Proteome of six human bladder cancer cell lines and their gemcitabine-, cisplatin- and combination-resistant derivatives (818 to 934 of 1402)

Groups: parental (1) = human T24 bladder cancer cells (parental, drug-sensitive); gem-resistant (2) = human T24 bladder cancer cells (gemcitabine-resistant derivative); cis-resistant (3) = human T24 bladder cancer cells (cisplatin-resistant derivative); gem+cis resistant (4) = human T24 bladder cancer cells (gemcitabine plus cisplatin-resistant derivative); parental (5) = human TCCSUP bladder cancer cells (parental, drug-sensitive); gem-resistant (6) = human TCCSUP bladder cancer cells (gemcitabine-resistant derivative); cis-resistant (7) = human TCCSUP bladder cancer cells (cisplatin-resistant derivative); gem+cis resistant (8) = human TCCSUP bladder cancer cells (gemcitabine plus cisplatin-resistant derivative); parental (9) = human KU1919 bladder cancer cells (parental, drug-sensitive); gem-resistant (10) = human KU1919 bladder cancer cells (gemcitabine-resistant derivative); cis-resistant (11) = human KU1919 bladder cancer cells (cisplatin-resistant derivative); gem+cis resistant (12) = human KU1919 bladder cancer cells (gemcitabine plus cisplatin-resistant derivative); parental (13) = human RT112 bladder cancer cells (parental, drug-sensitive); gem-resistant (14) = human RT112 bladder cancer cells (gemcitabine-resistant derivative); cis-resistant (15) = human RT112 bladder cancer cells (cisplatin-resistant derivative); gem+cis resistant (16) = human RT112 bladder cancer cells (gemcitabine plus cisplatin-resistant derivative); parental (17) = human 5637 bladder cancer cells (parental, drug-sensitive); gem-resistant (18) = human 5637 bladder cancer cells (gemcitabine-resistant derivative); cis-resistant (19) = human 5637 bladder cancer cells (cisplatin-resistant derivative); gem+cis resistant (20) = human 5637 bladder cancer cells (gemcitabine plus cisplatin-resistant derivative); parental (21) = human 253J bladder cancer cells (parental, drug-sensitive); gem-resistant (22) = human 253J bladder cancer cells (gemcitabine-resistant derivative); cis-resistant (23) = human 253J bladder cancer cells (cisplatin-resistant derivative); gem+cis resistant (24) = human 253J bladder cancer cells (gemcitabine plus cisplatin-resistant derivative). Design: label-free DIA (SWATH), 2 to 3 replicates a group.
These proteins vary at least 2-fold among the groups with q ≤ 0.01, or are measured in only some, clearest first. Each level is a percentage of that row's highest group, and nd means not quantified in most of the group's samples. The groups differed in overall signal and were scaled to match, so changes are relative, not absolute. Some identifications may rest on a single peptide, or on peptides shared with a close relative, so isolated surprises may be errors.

gene,accession,description,parental (1),gem-resistant (2),cis-resistant (3),gem+cis resistant (4),parental (5),gem-resistant (6),cis-resistant (7),gem+cis resistant (8),parental (9),gem-resistant (10),cis-resistant (11),gem+cis resistant (12),parental (13),gem-resistant (14),cis-resistant (15),gem+cis resistant (16),parental (17),gem-resistant (18),cis-resistant (19),gem+cis resistant (20),parental (21),gem-resistant (22),cis-resistant (23),gem+cis resistant (24)
AKT1S1,Q96B36,Proline-rich AKT1 substrate 1,86,40,69,62,89,100,49,57,81,66,88,72,52,44,40,31,36,26,87,73,57,54,49,50
IGF2BP3,O00425,Insulin-like growth factor 2 mRNA-binding protein 3,nd,nd,nd,nd,30,47,27,8,16,20,29,19,50,23,38,46,42,46,65,29,100,60,39,52
PYCARD,Q9ULZ3,Apoptosis-associated speck-like protein containing a CARD,nd,nd,nd,nd,nd,nd,nd,nd,54,100,78,75,nd,nd,nd,nd,nd,nd,nd,nd,17,nd,16,nd
TIMP3,P35625,Metalloproteinase inhibitor 3,nd,nd,nd,nd,81,11,100,nd,nd,nd,nd,nd,17,16,12,7,29,34,16,37,nd,nd,nd,nd
HTATIP2,Q9BUP3,Protein HTATIP2,41,nd,nd,45,32,100,27,23,13,24,35,19,nd,nd,nd,nd,23,18,41,78,37,61,32,33
TXNDC17,Q9BRA2,Thioredoxin domain-containing protein 17,35,25,29,31,37,33,19,19,55,38,25,22,24,62,53,36,30,25,24,100,60,57,71,42
AHSA1,O95433,Activator of 90 kDa heat shock protein ATPase homolog 1,56,63,60,71,53,34,55,100,39,50,31,48,45,39,61,29,29,17,46,29,25,23,23,17
LARS1,Q9P2J5,"Leucine--tRNA ligase, cytoplasmic",45,36,32,39,77,100,58,52,64,80,70,64,78,60,67,55,42,41,31,39,90,74,61,77
RBM4B,Q9BQ04,RNA-binding protein 4B,29,17,35,34,32,29,33,28,nd,nd,19,23,40,nd,32,nd,80,100,58,60,14,15,nd,nd
GALK1,P51570,Galactokinase,42,26,59,77,17,62,nd,14,nd,nd,nd,nd,19,19,38,nd,nd,nd,nd,nd,46,53,65,100
CTSC,P53634,Dipeptidyl peptidase 1,47,24,30,31,44,18,48,60,100,nd,47,39,68,67,36,15,97,61,61,42,48,40,59,40
TYMS,P04818,Thymidylate synthase,39,63,100,80,46,55,79,98,17,nd,11,nd,14,20,13,nd,15,13,nd,nd,nd,nd,nd,nd
STMN1,P16949,Stathmin,59,33,53,42,40,44,54,25,32,49,41,45,31,50,27,32,44,100,38,34,18,22,18,23
STK26,Q9P289,Serine/threonine-protein kinase 26,nd,27,34,24,30,nd,45,37,88,71,36,100,62,49,47,37,25,39,61,64,nd,nd,nd,nd
ARFIP1,P53367,Arfaptin-1,43,25,24,28,56,37,27,26,100,89,95,77,75,60,78,60,55,37,99,57,59,58,63,36
UGGT1,Q9NYU2,UDP-glucose:glycoprotein glucosyltransferase 1,45,48,28,53,22,74,31,36,45,52,32,61,37,31,28,22,49,56,55,64,96,100,64,99
ABLIM1,O14639,Actin-binding LIM protein 1,100,nd,20,nd,30,36,16,27,59,57,nd,nd,41,56,32,22,nd,nd,nd,nd,nd,nd,nd,nd
HNRNPD,Q14103,Heterogeneous nuclear ribonucleoprotein D0,68,73,80,75,98,64,85,69,51,58,61,50,83,78,97,69,64,51,35,27,69,90,100,94
BCAR1,P56945,Breast cancer anti-estrogen resistance protein 1,100,98,76,95,71,41,53,48,55,40,45,38,69,62,88,70,29,nd,nd,22,nd,nd,nd,nd
SLC7A5,Q01650,Large neutral amino acids transporter small subunit 1,18,34,15,26,21,51,100,38,30,29,8,19,19,33,23,55,64,17,70,56,14,nd,10,nd
EDIL3,O43854,EGF-like repeat and discoidin I-like domain-containing protein 3,nd,nd,nd,nd,7,59,13,17,nd,nd,nd,100,nd,46,nd,nd,nd,nd,nd,nd,27,33,20,13
EHD1,Q9H4M9,EH domain-containing protein 1,43,53,100,59,25,53,92,37,30,45,39,42,62,49,58,69,52,75,85,58,42,59,48,65
PEPD,P12955,Xaa-Pro dipeptidase,52,67,45,71,89,100,93,19,68,66,56,81,30,14,17,19,14,64,38,17,28,25,25,24
EEF1E1,O43324,Eukaryotic translation elongation factor 1 epsilon-1,60,78,91,88,73,50,87,71,94,49,51,45,79,100,79,92,19,22,nd,nd,32,41,42,43
ACADVL,P49748,"Very long-chain specific acyl-CoA dehydrogenase, mitochondrial",7,17,10,25,20,29,39,59,90,36,25,14,15,31,37,31,25,49,27,72,100,86,75,78
CHMP2A,O43633,Charged multivesicular body protein 2a,14,nd,nd,nd,48,47,55,43,26,38,29,81,20,49,23,23,nd,nd,nd,30,47,100,67,75
LSM8,O95777,U6 snRNA-associated Sm-like protein LSm8,38,62,nd,48,90,47,81,100,49,86,74,58,14,23,22,26,20,15,13,14,22,19,32,nd
GLO1,Q04760,Lactoylglutathione lyase,65,56,100,72,42,42,43,48,31,26,41,59,58,64,71,75,40,36,36,32,49,48,62,44
NDUFS5,O43920,NADH dehydrogenase [ubiquinone] iron-sulfur protein 5,nd,nd,15,22,92,77,71,100,31,15,27,19,63,65,57,82,57,21,64,29,nd,nd,nd,nd
LAMB1,P07942,Laminin subunit beta-1,90,34,42,31,37,25,20,93,56,45,40,43,38,41,18,nd,77,38,47,50,82,100,95,98
MOB4,Q9Y3A3,MOB-like protein phocein,82,66,76,61,56,55,nd,41,31,60,61,85,88,91,100,66,35,16,43,47,nd,42,48,33
DARS1,P14868,"Aspartate--tRNA ligase, cytoplasmic",60,86,100,93,34,45,52,35,46,43,64,58,44,46,67,48,29,38,42,77,64,67,91,81
PRKAG1,P54619,5'-AMP-activated protein kinase subunit gamma-1,21,12,nd,13,52,79,nd,nd,92,100,100,91,nd,nd,49,nd,nd,nd,nd,nd,nd,nd,89,nd
FAM50A,Q14320,Protein FAM50A,39,31,55,40,42,89,100,36,18,nd,57,30,nd,nd,21,32,nd,65,85,62,36,43,36,46
MTMR6,Q9Y217,"Phosphatidylinositol-3,5-bisphosphate 3-phosphatase MTMR6",nd,nd,nd,nd,nd,nd,nd,nd,nd,nd,nd,nd,nd,nd,nd,100,nd,12,nd,nd,nd,6,nd,nd
NIP7,Q9Y221,60S ribosome subunit biogenesis protein NIP7 homolog,53,49,65,42,77,8,24,61,60,56,48,47,49,52,70,72,53,72,100,76,50,31,29,39
AKAP12,Q02952,A-kinase anchor protein 12,23,37,18,25,52,15,29,22,45,nd,44,14,83,100,98,nd,28,31,27,25,23,45,19,36
TXNL1,O43396,Thioredoxin-like protein 1,67,76,98,82,34,40,44,48,58,58,47,42,47,49,35,36,72,42,76,68,68,69,100,80
BIN1,O00499,Myc box-dependent-interacting protein 1,27,18,15,29,21,84,40,15,23,22,50,15,nd,nd,nd,nd,nd,38,21,45,40,59,100,94
ALYREF,Q86V81,THO complex subunit 4,35,65,60,68,25,21,24,32,71,64,72,51,31,35,32,44,90,89,78,100,84,71,63,61
TNS1,Q9HBL0,Tensin-1,43,32,59,45,7,19,30,16,67,100,98,97,26,27,31,31,88,35,46,34,40,82,80,62
HSP90B1,P14625,Endoplasmin,63,56,59,39,41,51,52,53,100,85,69,66,81,80,49,60,55,31,38,37,39,64,48,50
MACF1,Q9UPN3,"Microtubule-actin cross-linking factor 1, isoforms 1/2/3/4/5",29,48,48,27,100,70,64,28,20,42,37,41,19,nd,nd,nd,47,91,61,71,43,49,31,34
ARMT1,Q9H993,Damage-control phosphatase ARMT1,37,49,nd,31,93,100,62,86,46,24,49,46,32,33,31,41,36,27,21,30,85,75,58,43
LUM,P51884,Lumican,85,89,89,nd,54,34,nd,96,54,96,95,nd,12,41,nd,nd,nd,nd,87,61,nd,nd,nd,100
PFDN4,Q9NQP4,Prefoldin subunit 4,68,68,80,68,77,86,81,45,90,64,91,79,94,89,88,100,25,23,39,22,34,40,40,60
SEPHS1,P49903,"Selenide, water dikinase 1",16,34,21,24,100,71,81,69,33,33,19,34,47,63,37,30,52,47,42,31,38,29,nd,31
SUGT1,Q9Y2Z0,Protein SGT1 homolog,52,47,36,48,33,25,36,69,46,49,83,39,56,100,62,84,28,11,20,20,12,27,37,13
SNCA,P37840,Alpha-synuclein,nd,nd,nd,nd,57,37,10,100,nd,nd,nd,nd,nd,nd,nd,nd,31,nd,15,18,nd,nd,nd,nd
PSME1,Q06323,Proteasome activator complex subunit 1,86,83,54,76,47,76,90,100,21,37,36,35,67,70,94,81,50,68,77,75,82,74,98,89
SYAP1,Q96A49,Synapse-associated protein 1,49,80,94,49,40,34,58,55,78,91,71,82,49,80,100,67,16,47,39,32,29,27,35,29
KIFBP,Q96EK5,KIF-binding protein,100,69,77,75,33,28,40,16,38,51,68,45,41,26,40,31,49,55,40,33,57,61,37,45
KARS1,Q15046,Lysine--tRNA ligase,71,77,92,100,55,27,62,70,81,75,79,62,69,54,54,67,35,45,54,59,54,42,43,41
BDH2,Q9BUT1,Dehydrogenase/reductase SDR family member 6,nd,nd,47,44,19,27,28,nd,27,35,30,65,18,nd,nd,nd,71,100,33,16,49,36,54,62
PITPNB,P48739,Phosphatidylinositol transfer protein beta isoform,97,75,75,66,53,43,47,43,82,98,100,74,43,39,37,36,46,29,46,47,86,91,51,62
GAPDH,P04406,Glyceraldehyde-3-phosphate dehydrogenase,46,36,35,30,30,22,33,45,48,51,45,58,34,39,28,41,47,53,53,34,85,100,62,77
POMP,Q9Y244,Proteasome maturation protein,22,nd,56,20,25,27,15,14,18,77,53,58,100,nd,nd,nd,23,39,51,51,22,14,16,nd
PPIF,P30405,"Peptidyl-prolyl cis-trans isomerase F, mitochondrial",32,35,14,31,52,33,50,36,nd,nd,14,21,63,40,43,71,nd,nd,12,72,26,70,100,53
STX10,O60499,Syntaxin-10,43,52,47,54,46,42,62,60,nd,22,19,29,9,nd,nd,nd,nd,100,nd,28,42,35,26,nd
VPS28,Q9UK41,Vacuolar protein sorting-associated protein 28 homolog,46,41,45,41,57,68,73,45,52,59,57,79,63,82,54,40,63,77,58,100,15,23,20,13
LSM2,Q9Y333,U6 snRNA-associated Sm-like protein LSm2,nd,24,23,42,41,49,58,100,15,21,43,26,57,44,59,49,69,45,75,79,85,67,89,58
COL6A1,P12109,Collagen alpha-1(VI) chain,13,31,20,17,nd,15,95,nd,28,24,17,26,nd,nd,nd,nd,nd,100,nd,nd,nd,nd,nd,nd
MMS19,Q96T76,MMS19 nucleotide excision repair protein homolog,19,43,28,67,56,32,48,37,27,27,100,42,26,14,18,27,nd,42,34,86,64,29,24,44
UNC45A,Q9H3U1,Protein unc-45 homolog A,53,28,46,30,55,42,45,25,53,70,71,54,43,32,36,34,100,67,90,82,62,32,42,50
TPD52L2,O43399,Tumor protein D54,100,60,66,54,45,54,72,38,88,57,56,58,54,36,42,53,69,91,79,63,29,36,46,35
SNX27,Q96L92,Sorting nexin-27,70,47,56,49,69,67,83,85,55,55,nd,48,65,71,60,61,100,86,62,41,38,36,17,52
RBMS1,P29558,"RNA-binding motif, single-stranded-interacting protein 1",49,31,43,30,68,74,27,22,40,72,45,58,100,67,58,43,23,58,49,59,27,nd,21,31
NTPCR,Q9BSD7,Cancer-related nucleoside-triphosphatase,49,49,60,43,59,95,59,71,15,35,33,42,72,81,84,83,100,81,97,75,57,73,93,47
DIP2B,Q9P265,Disco-interacting protein 2 homolog B,nd,nd,nd,nd,nd,nd,nd,nd,15,24,12,13,18,nd,nd,nd,41,100,57,76,nd,nd,nd,nd
PRDX3,P30048,"Thioredoxin-dependent peroxide reductase, mitochondrial",11,21,24,24,20,21,42,53,33,21,22,25,41,39,65,75,27,33,16,25,66,100,95,94
AAGAB,Q6PD74,Alpha- and gamma-adaptin-binding protein p34,15,19,22,18,44,20,48,22,47,34,33,40,51,58,41,66,21,21,15,30,100,61,36,64
ABCF3,Q9NUQ8,ATP-binding cassette sub-family F member 3,9,53,43,35,100,38,26,29,33,14,45,44,60,52,69,54,61,63,42,63,47,32,27,41
USP5,P45974,Ubiquitin carboxyl-terminal hydrolase 5,84,71,62,72,47,46,49,62,77,100,73,88,93,83,80,86,40,25,95,43,93,63,44,55
DCAF7,P61962,DDB1- and CUL4-associated factor 7,31,33,36,36,47,25,46,37,26,26,37,17,26,31,26,20,100,75,90,67,32,28,nd,42
CD109,Q6YHK3,CD109 antigen,30,nd,nd,nd,42,39,25,14,15,88,16,100,49,70,69,79,17,nd,59,nd,nd,nd,nd,nd
CIAPIN1,Q6FI81,Anamorsin,75,75,79,93,73,32,42,64,35,38,35,47,98,89,100,88,61,23,35,31,34,41,51,58
ADA,P00813,Adenosine deaminase,nd,nd,nd,nd,nd,nd,nd,nd,nd,nd,nd,nd,nd,nd,nd,nd,nd,nd,nd,nd,nd,9,100,nd
NPLOC4,Q8TAT6,Nuclear protein localization protein 4 homolog,21,49,53,47,89,67,100,98,32,33,41,55,25,40,27,25,77,97,75,76,86,55,76,85
NSUN2,Q08J23,RNA cytosine C(5)-methyltransferase NSUN2,42,59,48,46,64,63,63,100,46,62,44,48,38,69,44,36,91,51,95,76,35,32,34,36
CCDC22,O60826,Coiled-coil domain-containing protein 22,33,44,44,36,34,45,43,43,14,26,21,23,34,32,29,55,29,77,100,83,36,44,30,35
EPX,P11678,Eosinophil peroxidase,100,29,nd,35,15,nd,nd,13,nd,nd,nd,nd,8,13,10,21,nd,54,16,nd,nd,nd,nd,nd
KLC4,Q9NSK0,Kinesin light chain 4,nd,nd,nd,nd,16,79,19,33,nd,62,63,75,59,100,49,55,66,27,nd,23,nd,nd,nd,nd
GFM1,Q96RP9,"Elongation factor G, mitochondrial",nd,nd,41,nd,47,13,28,100,75,nd,nd,19,8,12,27,40,nd,nd,nd,76,24,16,9,14
CARHSP1,Q9Y2V2,Calcium-regulated heat-stable protein 1,48,30,55,53,80,80,79,71,37,36,44,53,47,34,35,36,80,69,43,31,57,100,100,82
ILK,Q13418,Scaffold protein ILK,27,29,nd,30,15,100,28,20,nd,74,56,37,nd,nd,nd,nd,nd,nd,nd,nd,nd,nd,nd,nd
STK4,Q13043,Serine/threonine-protein kinase 4,80,100,94,84,71,56,65,50,61,32,89,48,47,31,32,nd,67,92,98,52,87,86,54,83
MTX1,Q13505,Metaxin-1,11,26,nd,nd,16,20,10,19,81,46,68,40,44,57,45,42,59,59,65,100,43,12,12,10
DNAJB1,P25685,DnaJ homolog subfamily B member 1,39,33,24,32,39,48,25,39,16,18,20,21,97,nd,100,nd,47,26,45,27,28,nd,19,21
PARK7,Q99497,Parkinson disease protein 7,100,92,68,92,46,52,38,34,55,55,67,60,53,62,56,55,52,55,42,46,32,39,45,43
ACSS2,Q9NR19,"Acetyl-coenzyme A synthetase, cytoplasmic",19,14,20,17,nd,nd,nd,nd,nd,nd,nd,nd,92,nd,100,67,nd,nd,nd,nd,nd,nd,nd,38
GLTP,Q9NZD2,Glycolipid transfer protein,19,22,nd,21,nd,nd,nd,nd,100,93,87,61,87,55,50,49,nd,nd,nd,nd,nd,nd,nd,nd
APEH,P13798,Acylamino-acid-releasing enzyme,35,42,57,61,24,67,70,53,48,32,68,30,34,31,48,49,59,48,55,63,74,70,67,100
VAC14,Q08AM6,Protein VAC14 homolog,33,33,48,58,100,70,92,54,47,59,27,30,58,46,55,67,nd,nd,nd,nd,25,nd,nd,37
TGFB1I1,O43294,Transforming growth factor beta-1-induced transcript 1 protein,36,29,33,18,17,80,100,45,nd,nd,nd,nd,nd,nd,nd,nd,73,39,nd,nd,nd,nd,nd,nd
RCN1,Q15293,Reticulocalbin-1,37,26,27,20,14,41,23,43,22,29,22,24,40,60,44,30,45,13,20,27,40,100,45,41
KIF5B,P33176,Kinesin-1 heavy chain,100,64,58,64,74,73,81,70,52,55,44,63,53,52,50,28,55,28,32,30,73,55,45,50
PFKL,P17858,"ATP-dependent 6-phosphofructokinase, liver type",39,45,25,71,50,100,68,48,34,25,67,35,91,60,77,41,16,26,31,48,45,36,22,30
OSBP,P22059,Oxysterol-binding protein 1,47,38,58,42,12,46,28,32,36,39,80,42,72,50,72,75,89,100,84,74,84,42,54,47
POGLUT3,Q7Z4H8,Protein O-glucosyltransferase 3,20,nd,27,20,14,41,28,59,nd,nd,29,28,nd,nd,nd,nd,19,19,17,13,54,100,19,41
UFL1,O94874,E3 UFM1-protein ligase 1,35,30,18,22,34,28,24,17,15,16,19,30,25,41,42,56,64,38,54,100,45,25,34,28
REXO2,Q9Y3B8,"Oligoribonuclease, mitochondrial",35,64,44,53,26,54,41,44,25,22,29,31,61,40,29,34,77,100,78,52,21,77,38,36
ACOX1,Q15067,Peroxisomal acyl-coenzyme A oxidase 1,35,52,73,65,55,39,42,40,23,16,26,32,50,72,60,43,85,100,68,67,nd,nd,nd,nd
SND1,Q7KZF4,Staphylococcal nuclease domain-containing protein 1,69,44,41,54,47,57,44,55,54,64,52,53,73,100,63,45,35,36,43,40,72,71,65,70
CLIC1,O00299,Chloride intracellular channel protein 1,47,39,45,44,29,43,45,29,63,42,53,56,40,47,50,49,27,23,26,37,61,66,100,58
DNAJC13,O75165,DnaJ homolog subfamily C member 13,nd,24,nd,19,35,18,52,63,25,24,55,17,24,29,33,nd,nd,nd,nd,nd,97,nd,nd,100
RPL28,P46779,Large ribosomal subunit protein eL28,100,57,74,59,40,68,65,56,18,15,10,14,35,41,27,23,45,18,28,28,71,80,56,56
HSPB8,Q9UJY1,Heat shock protein beta-8,nd,nd,nd,nd,89,nd,nd,nd,nd,nd,nd,nd,90,100,26,53,nd,nd,nd,nd,73,51,88,83
CDK4,P11802,Cyclin-dependent kinase 4,16,19,19,19,100,41,61,55,27,25,17,12,9,9,17,nd,47,45,24,25,nd,nd,nd,nd
PRKAA1,Q13131,5'-AMP-activated protein kinase catalytic subunit alpha-1,51,57,39,50,72,99,100,64,36,41,53,37,65,70,55,62,34,37,61,59,32,30,29,32
MYDGF,Q969H8,Myeloid-derived growth factor,65,47,40,73,30,54,42,32,66,43,51,55,60,100,70,55,25,30,24,19,50,53,50,40
BOP1,Q14137,Ribosome biogenesis protein BOP1,100,51,64,57,33,27,25,21,39,45,35,43,47,37,44,47,57,45,60,78,27,30,26,30
ZC3HAV1,Q7Z2W4,Zinc finger CCCH-type antiviral protein 1,83,69,49,63,71,100,61,52,31,57,49,46,56,57,53,47,65,21,51,40,77,59,45,65
TAF15,Q92804,TATA-binding protein-associated factor 2N,72,75,78,100,70,73,57,66,79,72,80,89,51,36,61,42,66,38,28,21,88,88,84,80
NUP214,P35658,Nuclear pore complex protein Nup214,47,nd,93,50,76,27,52,85,68,99,81,73,41,20,36,nd,100,72,41,nd,nd,nd,72,35
PLIN2,Q99541,Perilipin-2,nd,nd,nd,nd,nd,nd,nd,nd,nd,nd,19,nd,nd,nd,nd,nd,25,100,10,21,nd,34,nd,10
P4HB,P07237,Protein disulfide-isomerase,54,40,39,36,41,78,42,36,56,61,57,59,49,58,42,49,83,100,81,84,43,47,33,33
RPLP1,P05386,Large ribosomal subunit protein P1,59,46,59,41,57,41,51,47,48,65,59,53,29,29,28,26,92,90,85,100,62,55,56,60